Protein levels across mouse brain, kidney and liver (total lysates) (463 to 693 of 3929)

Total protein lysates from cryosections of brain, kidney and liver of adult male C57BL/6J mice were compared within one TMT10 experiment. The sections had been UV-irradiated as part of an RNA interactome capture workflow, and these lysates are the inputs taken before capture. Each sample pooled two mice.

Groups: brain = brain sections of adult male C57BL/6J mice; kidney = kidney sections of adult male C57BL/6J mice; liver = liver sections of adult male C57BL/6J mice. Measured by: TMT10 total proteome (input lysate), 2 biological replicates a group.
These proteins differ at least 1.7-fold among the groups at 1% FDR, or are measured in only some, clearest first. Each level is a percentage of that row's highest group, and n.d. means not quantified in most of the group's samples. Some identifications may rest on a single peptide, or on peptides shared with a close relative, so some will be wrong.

Gene	Accession	Protein	brain	kidney	liver
Slc22a5	Q5SX17	MCG13781, isoform CRA_b	11	100	29
Cyp2c54	Q6XVG2	Cytochrome P450 2C54	8	n.d.	100
Gstm6	G5E8M7	Glutathione S-transferase Mu 6	8	5	100
Add2	Q9QYB8	Beta-adducin	100	12	12
Pxmp4	Q9JJW0	Peroxisomal membrane protein 4	10	100	39
Atp12a	Q9Z1W8	Potassium-transporting ATPase alpha chain 2	29	100	10
Sardh	Q3TWI2	Sarcosine dehydrogenase	11	48	100
Septin3	Q9Z1S5	Neuronal-specific septin-3	100	11	10
Trim2	E9QKC6	Tripartite motif-containing protein 2	100	16	11
Slc12a3	P59158	Solute carrier family 12 member 3	12	100	13
Inmt	P40936	Indolethylamine N-methyltransferase	9	72	100
Acox2	Q9QXD1	Peroxisomal acyl-coenzyme A oxidase 2	12	100	72
Slc1a3	P56564	Excitatory amino acid transporter 1	100	10	11
Anln	Q8K298	Anillin	100	12	14
Fbp1	Q9QXD6	Fructose-1,6-bisphosphatase 1	10	77	100
Agxt	O35423	Alanine--glyoxylate aminotransferase	12	12	100
Hcn1	O88704	Potassium/sodium hyperpolarization-activated cyclic nucleotide-gated channel 1	100	23	11
Epb41l1	A2AUK5	Band 4.1-like protein 1	100	32	12
Ppl	G5E898	Periplakin	11	35	100
Fxyd2	Q04646	Sodium/potassium-transporting ATPase subunit gamma	6	100	6
Slc5a11	Q8K0E3	Sodium/myo-inositol cotransporter 2	10	100	12
Gm4951	Q3UED7	Interferon-gamma-inducible GTPase Ifgga2 protein	12	15	100
Tmigd1	Q9D7L8	Transmembrane and immunoglobulin domain-containing protein 1	15	100	11
Rab3c	P62823	Ras-related protein Rab-3C	100	16	11
Slc1a4	O35874	Neutral amino acid transporter A	100	15	11
Asgr2	B1AR35	Asialoglycoprotein receptor 2	6	2	100
Dclk2	A0A0A6YWI6	Serine/threonine-protein kinase DCLK2	100	16	12
Prepl	Q8C167	Prolyl endopeptidase-like	100	12	11
Atp6v0a1	K3W4T3	V-type proton ATPase subunit a	100	12	13
Csad	Q9DBE0	Cysteine sulfinic acid decarboxylase	10	55	100
Methig1	H3BJI7	Protein Methig1	11	100	11
Hapln3	Q80WM5	Hyaluronan and proteoglycan link protein 3	100	22	3
Cadm2	G3UZM4	Cell adhesion molecule 2	100	11	14
Lad1	P57016	Ladinin-1	11	100	24
Adora1	Q60612	Adenosine receptor A1	100	8	9
Paqr9	Q6TCG2	Membrane progesterone receptor epsilon	11	29	100
Mme	Q61391	Neprilysin	11	100	16
Ace	P09470	Angiotensin-converting enzyme	19	100	12
Gria1	Q7TNB5	Glutamate receptor 1	100	10	9
Vsnl1	P62761	Visinin-like protein 1	100	10	12
Col4a4	Q9QZR9	Collagen alpha-4(IV) chain	8	100	18
Ca3	P16015	Carbonic anhydrase 3	10	11	100
Aox2	Q5SGK3	Aldehyde oxidase 2	10	30	100
Ppp3r1	Q63810	Calcineurin subunit B type 1	100	9	11
Gdap1	O88741	Ganglioside-induced differentiation-associated protein 1	100	10	17
Glb1l2	A0A0R4J0L1	Beta-galactosidase	13	100	6
Camkv	Q3UHL1	CaM kinase-like vesicle-associated protein	100	12	14
Pde4d	B1PSD9	Phosphodiesterase	100	16	9
Plcxd3	G3X9A7	Phosphatidylinositol-specific phospholipase C, X domain containing 3	100	13	7
Csrp1	P97315	Cysteine and glycine-rich protein 1	100	67	12
Xylb	Q3TNA1	Xylulose kinase	11	100	58
Cd9	P40240	CD9 antigen	100	45	11
Scn1a	A2APX8	Sodium channel protein type 1 subunit alpha	100	12	10
Aass	Q3UEQ9	Alpha-aminoadipic semialdehyde synthase, mitochondrial	13	100	86
Syn2	Q64332	Synapsin-2	100	12	15
Slc8a2	Q8K596	Sodium/calcium exchanger 2	100	14	12
Cd36	Q08857	Platelet glycoprotein 4	11	100	31
Dhdh	Q9DBB8	Trans-1,2-dihydrobenzene-1,2-diol dehydrogenase	12	15	100
Ggcx	B2RS80	Gamma-glutamyl carboxylase	8	10	100
Slc22a18	A0A0R4J0P7	Solute carrier family 22 member 18	12	100	32
Grm3	Q9QYS2	Metabotropic glutamate receptor 3	100	12	15
Nudt19	P11930	Acyl-coenzyme A diphosphatase NUDT19	12	100	16
Gys2	Q8VCB3	Glycogen [starch] synthase, liver	12	14	100
Hk1	G3UVV4	Hexokinase 1, isoform CRA_f	100	36	11
Gpt	Q566C3	Alanine aminotransferase 1	14	11	100
Cbln1	Q7TNF5	Cbln1 protein	100	8	8
Brsk1	D3Z5P0	Serine/threonine-protein kinase BRSK1	100	12	11
Lman1	Q9D0F3	Protein ERGIC-53	13	33	100
Cat	P24270	Catalase	12	100	98
Plcl1	Q3USB7	Inactive phospholipase C-like protein 1	100	25	13
Brsk2	G3UWV4	Serine/threonine-protein kinase BRSK2	100	12	16
Tat	Q8QZR1	Tyrosine aminotransferase	10	11	100
Naprt	Q8CC86	Nicotinate phosphoribosyltransferase	11	28	100
Cacna2d2	E9Q683	Voltage-dependent calcium channel subunit alpha-2/delta-2	100	14	13
Col6a1	Q04857	Collagen alpha-1(VI) chain	13	100	48
Prrt3	A0A0N4SVB5	Proline-rich transmembrane protein 3	100	15	13
Snap25	P60879	Synaptosomal-associated protein 25	100	13	13
Ncan	A0A0R4IZX5	Neurocan core protein	100	19	13
Sirt2	A0A140LHL5	NAD-dependent protein deacetylase sirtuin-2	100	14	13
Coro1a	O89053	Coronin-1A	100	17	13
Impact	O55091	Protein IMPACT	100	12	9
Smpdl3a	P70158	Cyclic GMP-AMP phosphodiesterase SMPDL3A	11	100	21
Cacna2d1	O08532	Voltage-dependent calcium channel subunit alpha-2/delta-1	100	21	13
Pm20d1	Q8C165	N-fatty-acyl-amino acid synthase/hydrolase PM20D1	13	66	100
Cldn19	Q9ET38	Claudin-19	13	100	9
Slc32a1	O35633	Vesicular inhibitory amino acid transporter	100	13	7
Dgke	Q9R1C6	Diacylglycerol kinase epsilon	100	13	12
Adam11	Q7TQG7	A disintegrin and metallopeptidase domain 11, isoform CRA_a	100	11	17
Xdh	Q00519	Xanthine dehydrogenase/oxidase	13	22	100
Cyp3a25	O09158	Cytochrome P450 3A25	11	8	100
Cldn3	Q9Z0G9	Claudin-3	12	23	100
Cspg5	Q71M36	Chondroitin sulfate proteoglycan 5	100	12	12
6430548M08Rik	Q3TA40	Protein 6430548M08Rik	100	11	16
Trim3	Q3TDT0	Tripartite motif-containing protein 3	100	26	13
Erc2	Q6PH08	ERC protein 2	100	12	11
Cacnb4	Q8R0S4	Voltage-dependent L-type calcium channel subunit beta-4	100	8	7
Kctd16	Q5DTY9	BTB/POZ domain-containing protein KCTD16	100	15	12
Gsdmd	Q9D8T2	Gasdermin-D	12	16	100
Thy1	P01831	Thy-1 membrane glycoprotein	100	12	15
Septin5	Q9Z2Q6	Septin-5	100	14	12
Rbfox3	Q8BIF2	RNA binding protein fox-1 homolog 3	9	100	16
Pck1	Q9Z2V4	Phosphoenolpyruvate carboxykinase, cytosolic [GTP]	11	82	100
Tubb2b	B2RSN3	Tubulin beta chain	100	15	6
Dhfr	P00375	Dihydrofolate reductase	12	85	100
Grm1	P97772	Metabotropic glutamate receptor 1	100	14	11
Ncam2	O35136	Neural cell adhesion molecule 2	100	12	15
Nfasc	A0A087WR56	Neurofascin	100	13	14
Clec4f	A0A0R4IZZ5	C-type lectin domain family 4 member F	15	10	100
Ftl1	P29391	Ferritin light chain 1	12	19	100
Gjb1	P28230	Gap junction beta-1 protein	19	8	100
Gabbr1	Q9WV18	Gamma-aminobutyric acid type B receptor subunit 1	100	12	12
Acaa1b	Q3UKM0	3-ketoacyl-CoA thiolase B, peroxisomal	8	84	100
Nmd3	Q99L48	60S ribosomal export protein NMD3	100	12	12
Slc25a15	Q543E2	Mitochondrial ornithine transporter 1	13	56	100
Hapln1	Q9QUP5	Hyaluronan and proteoglycan link protein 1	100	9	14
Pclo	Q9QYX7	Protein piccolo	100	14	19
Dnajc5	P60904	DnaJ homolog subfamily C member 5	100	18	12
Kcnc2	E9QLW0	Potassium voltage-gated channel subfamily C member 2	100	10	23
Rasgrf2	D3Z6K8	Ras-specific guanine nucleotide-releasing factor 2	100	15	13
Mfsd4b5	E9PYY6	Protein Mfsd4b5	12	100	14
Cyp27a1	Q9DBG1	Sterol 26-hydroxylase, mitochondrial	14	13	100
Slc39a10	Q6P5F6	Zinc transporter ZIP10	100	15	9
Sord	Q64442	Sorbitol dehydrogenase	12	59	100
Arhgap24	G3X9N1	Rho GTPase activating protein 24, isoform CRA_b	11	100	14
Abcb4	P21440	Phosphatidylcholine translocator ABCB4	13	11	100
Vamp8	A0A0R4J0R1	Vesicle-associated membrane protein 8	12	100	40
Pkm	P52480	Pyruvate kinase PKM	100	24	12
Bsn	O88737	Protein bassoon	100	14	16
Wnk4	Q80UE6	Serine/threonine-protein kinase WNK4	10	100	22
Ace2	Q8R0I0	Angiotensin-converting enzyme 2	20	100	12
Lamb1	E9QN70	Laminin subunit beta-1	15	100	14
Ggt7	Q99JP7	Glutathione hydrolase 7	100	12	10
Abr	E9PUE7	Active breakpoint cluster region-related protein	100	20	13
Atp6v1b2	P62814	V-type proton ATPase subunit B, brain isoform	100	54	13
Eppk1	Q8R0W0	Epiplakin	13	14	100
Abcc2	Q8VI47	ATP-binding cassette sub-family C member 2	13	73	100
Gda	Q548F2	Guanine deaminase	100	14	23
Prr36	E9PV26	Protein Prr36	100	12	11
Slc22a8	O88909	Organic anion transporter 3	13	100	14
Alpl	P09242	Alkaline phosphatase, tissue-nonspecific isozyme	16	100	14
Gnb1	P62874	Guanine nucleotide-binding protein G(I)/G(S)/G(T) subunit beta-1	100	21	12
Prkar1b	P12849	cAMP-dependent protein kinase type I-beta regulatory subunit	100	9	14
Phyhip	B9EIC7	Phytanoyl-CoA hydroxylase-interacting protein	100	14	18
Rtn3	Q9ES97	Reticulon-3	100	26	14
Aox1	G3X8P9	Aldehyde oxidase 1	21	13	100
Enpep	P16406	Glutamyl aminopeptidase	13	100	40
Lrrc7	A0A0G2JDT9	Leucine-rich repeat-containing protein 7	100	14	14
J3KMU2	J3KMU2	Protein Gm21820	8	9	100
Slc22a12	A0A0R4J1I9	Solute carrier family 22 (Organic anion/cation transporter), member 12, isoform CRA_b	13	100	13
Hao2	Q9NYQ2	2-Hydroxyacid oxidase 2	16	100	13
Slc25a18	Q9DB41	Mitochondrial glutamate carrier 2	100	14	17
Cryzl2	Q3UNZ8	Quinone oxidoreductase-like protein 2	14	100	20
Pter	Q60866	N-acetyltaurine hydrolase	13	100	34
Rab39b	Q0PD14	RAB39B, member RAS oncogene family	100	11	11
Iqgap2	Q3UQ44	Ras GTPase-activating-like protein IQGAP2	13	20	100
Napg	D3Z4B2	Gamma-soluble NSF attachment protein	100	16	14
Slc1a6	B2RQX4	Excitatory amino acid transporter 4	100	10	13
Slc2a1	P17809	Solute carrier family 2, facilitated glucose transporter member 1	100	30	12
Pacsin1	Q543Y7	Protein kinase C and casein kinase substrate in neurons protein 1	100	15	13
Cyp2d26	A0A0R4IZY2	Cytochrome P450 2D26	12	28	100
Slc4a4	A7E1Z5	Anion exchange protein	100	77	13
Jph4	Q80WT0	Junctophilin-4	100	10	17
Atp6v1d	P57746	V-type proton ATPase subunit D	100	64	14
Pgm2l1	Q8CAA7	Glucose 1,6-bisphosphate synthase	100	15	13
Plxna4	Q80UG2	Plexin-A4	100	14	15
Aqp8	A0A0X1KG59	Aquaporin-8	10	9	100
Ahcyl1	Q80SW1	S-adenosylhomocysteine hydrolase-like protein 1	100	18	14
Pik3ap1	Q9EQ32	Phosphoinositide 3-kinase adapter protein 1	14	22	100
Elavl4	Q61701	ELAV-like protein 4	100	11	11
Atp6v1b1	Q91YH6	V-type proton ATPase subunit B, kidney isoform	15	100	11
Iyd	Q9DCX8	Iodotyrosine deiodinase 1	10	44	100
Mog	Q3UY21	Myelin-oligodendrocyte glycoprotein	100	13	13
Abcd3	P55096	ATP-binding cassette sub-family D member 3	14	98	100
Pacs1	Q8K212	Phosphofurin acidic cluster sorting protein 1	100	19	13
Cadps2	A0A0M3HEP6	Calcium-dependent secretion activator 2	100	14	16
Ccdc177	Q3UHB8	Coiled-coil domain-containing protein 177	100	13	14
Camk2a	F8WIS9	Calcium/calmodulin-dependent protein kinase type II subunit alpha	100	6	8
Rasal1	Q9Z268	RasGAP-activating-like protein 1	100	21	12
Grm5	B2BH30	Metabotropic glutamate receptor 5	100	12	12
Treh	Q9JLT2	Trehalase	14	100	12
Wdr7	Q920I9	WD repeat-containing protein 7	100	19	14
Sept7	E9Q1G8	Septin-7	100	17	14
Ahcy	P50247	Adenosylhomocysteinase	11	32	100
Timp2	P25785	Metalloproteinase inhibitor 2	100	16	9
Suclg2	Q9Z2I8	Succinate--CoA ligase [GDP-forming] subunit beta, mitochondrial	14	100	65
Tuba8	Q9JJZ2	Tubulin alpha-8 chain	100	11	9
Gprasp1	Q5U4C1	G-protein coupled receptor-associated sorting protein 1	100	17	9
Palm	Q9Z0P4	Paralemmin-1	100	33	14
Kcnc1	P15388	Voltage-gated potassium channel KCNC1	100	12	13
Cyrib	Q921M7	CYFIP-related Rac1 interactor B	100	13	13
Dpp10	D3Z5I7	Inactive dipeptidyl peptidase 10	100	14	12
Padi2	Q08642	Protein-arginine deiminase type-2	100	13	20
Akr1c19	G3X9Y6	Aldo-keto reductase family 1, member C19	12	24	100
Nrcam	Q810U4	Neuronal cell adhesion molecule	100	15	15
Ncs1	Q8BNY6	Neuronal calcium sensor 1	100	13	12
Mbl1	P39039	Mannose-binding protein A	14	28	100
Fasn	P19096	Fatty acid synthase	24	12	100
Atp8a1	P70704	Phospholipid-transporting ATPase IA	100	17	15
Exosc8	Q546F8	CBP-interacting protein 3	100	10	7
Trim9	E9QLH4	E3 ubiquitin-protein ligase TRIM9	100	12	15
Agps	A2AL50	Alkyldihydroxyacetonephosphate synthase, peroxisomal	15	100	15
Alcam	E9Q3Q6	CD166 antigen	100	14	46
Vcan	E9PYH0	Versican core protein	100	20	14
Mtcl3	Q6NZL0	Microtubule cross-linking factor 3	100	16	14
Cth	Q8VCN5	Cystathionine gamma-lyase	14	55	100
Thnsl2	Q80W22	Threonine synthase-like 2	12	100	41
Dnm3	E9QLL2	Dynamin-3	100	16	13
Gpx1	P11352	Glutathione peroxidase 1	12	49	100
Slc3a2	P10852	Amino acid transporter heavy chain SLC3A2	100	45	14
Hepacam	B2RSY3	Hepatocyte cell adhesion molecule	100	11	16
Lrp1b	A2API5	Low-density lipoprotein receptor-related protein 1B	100	10	19
Bin1	O08539	Myc box-dependent-interacting protein 1	100	15	13
Slc17a7	Q3TXX4	Vesicular glutamate transporter 1	100	15	21
Mettl7a1	Q8C6B0	MCG20149, isoform CRA_a	13	71	100
Rap1gds1	E9Q912	Rap1 GTPase-GDP dissociation stimulator 1	100	15	16
Rims1	F6VBR4	Regulating synaptic membrane exocytosis protein 1	100	13	13
Adam22	Q9R1V6	Disintegrin and metalloproteinase domain-containing protein 22	100	20	15
Stmn1	D3Z1Z8	Stathmin	100	13	17
Dpysl3	E9PWE8	Dihydropyrimidinase-related protein 3	100	16	14
S100g	P97816	Protein S100-G	23	100	11
Col6a3	E9PWQ3	Protein Col6a3	14	100	43
Pkn1	D6RH37	Serine/threonine-protein kinase N1	100	19	13
Tmem176a	A0A0N4SVU8	Transmembrane protein 176A	7	100	27
Col6a2	Q02788	Collagen alpha-2(VI) chain	14	100	44
Pde1a	F6X0V1	Phosphodiesterase	100	15	10
Camk2d	A0A0G2JGS4	Calcium/calmodulin-dependent protein kinase type II subunit delta	100	16	11
Tm4sf1	A0A0G2JGU1	Transmembrane 4 L6 family member 1	13	100	13
Scn8a	A0A0J9YUW5	Sodium channel protein type 8 subunit alpha	100	10	11
Traf3	Q3UHJ1	TNF receptor-associated factor 3	100	17	14
Kif5c	P28738	Kinesin heavy chain isoform 5C	100	14	17
Akr1c14	Q91WT7	3-alpha-hydroxysteroid dehydrogenase type 1	13	47	100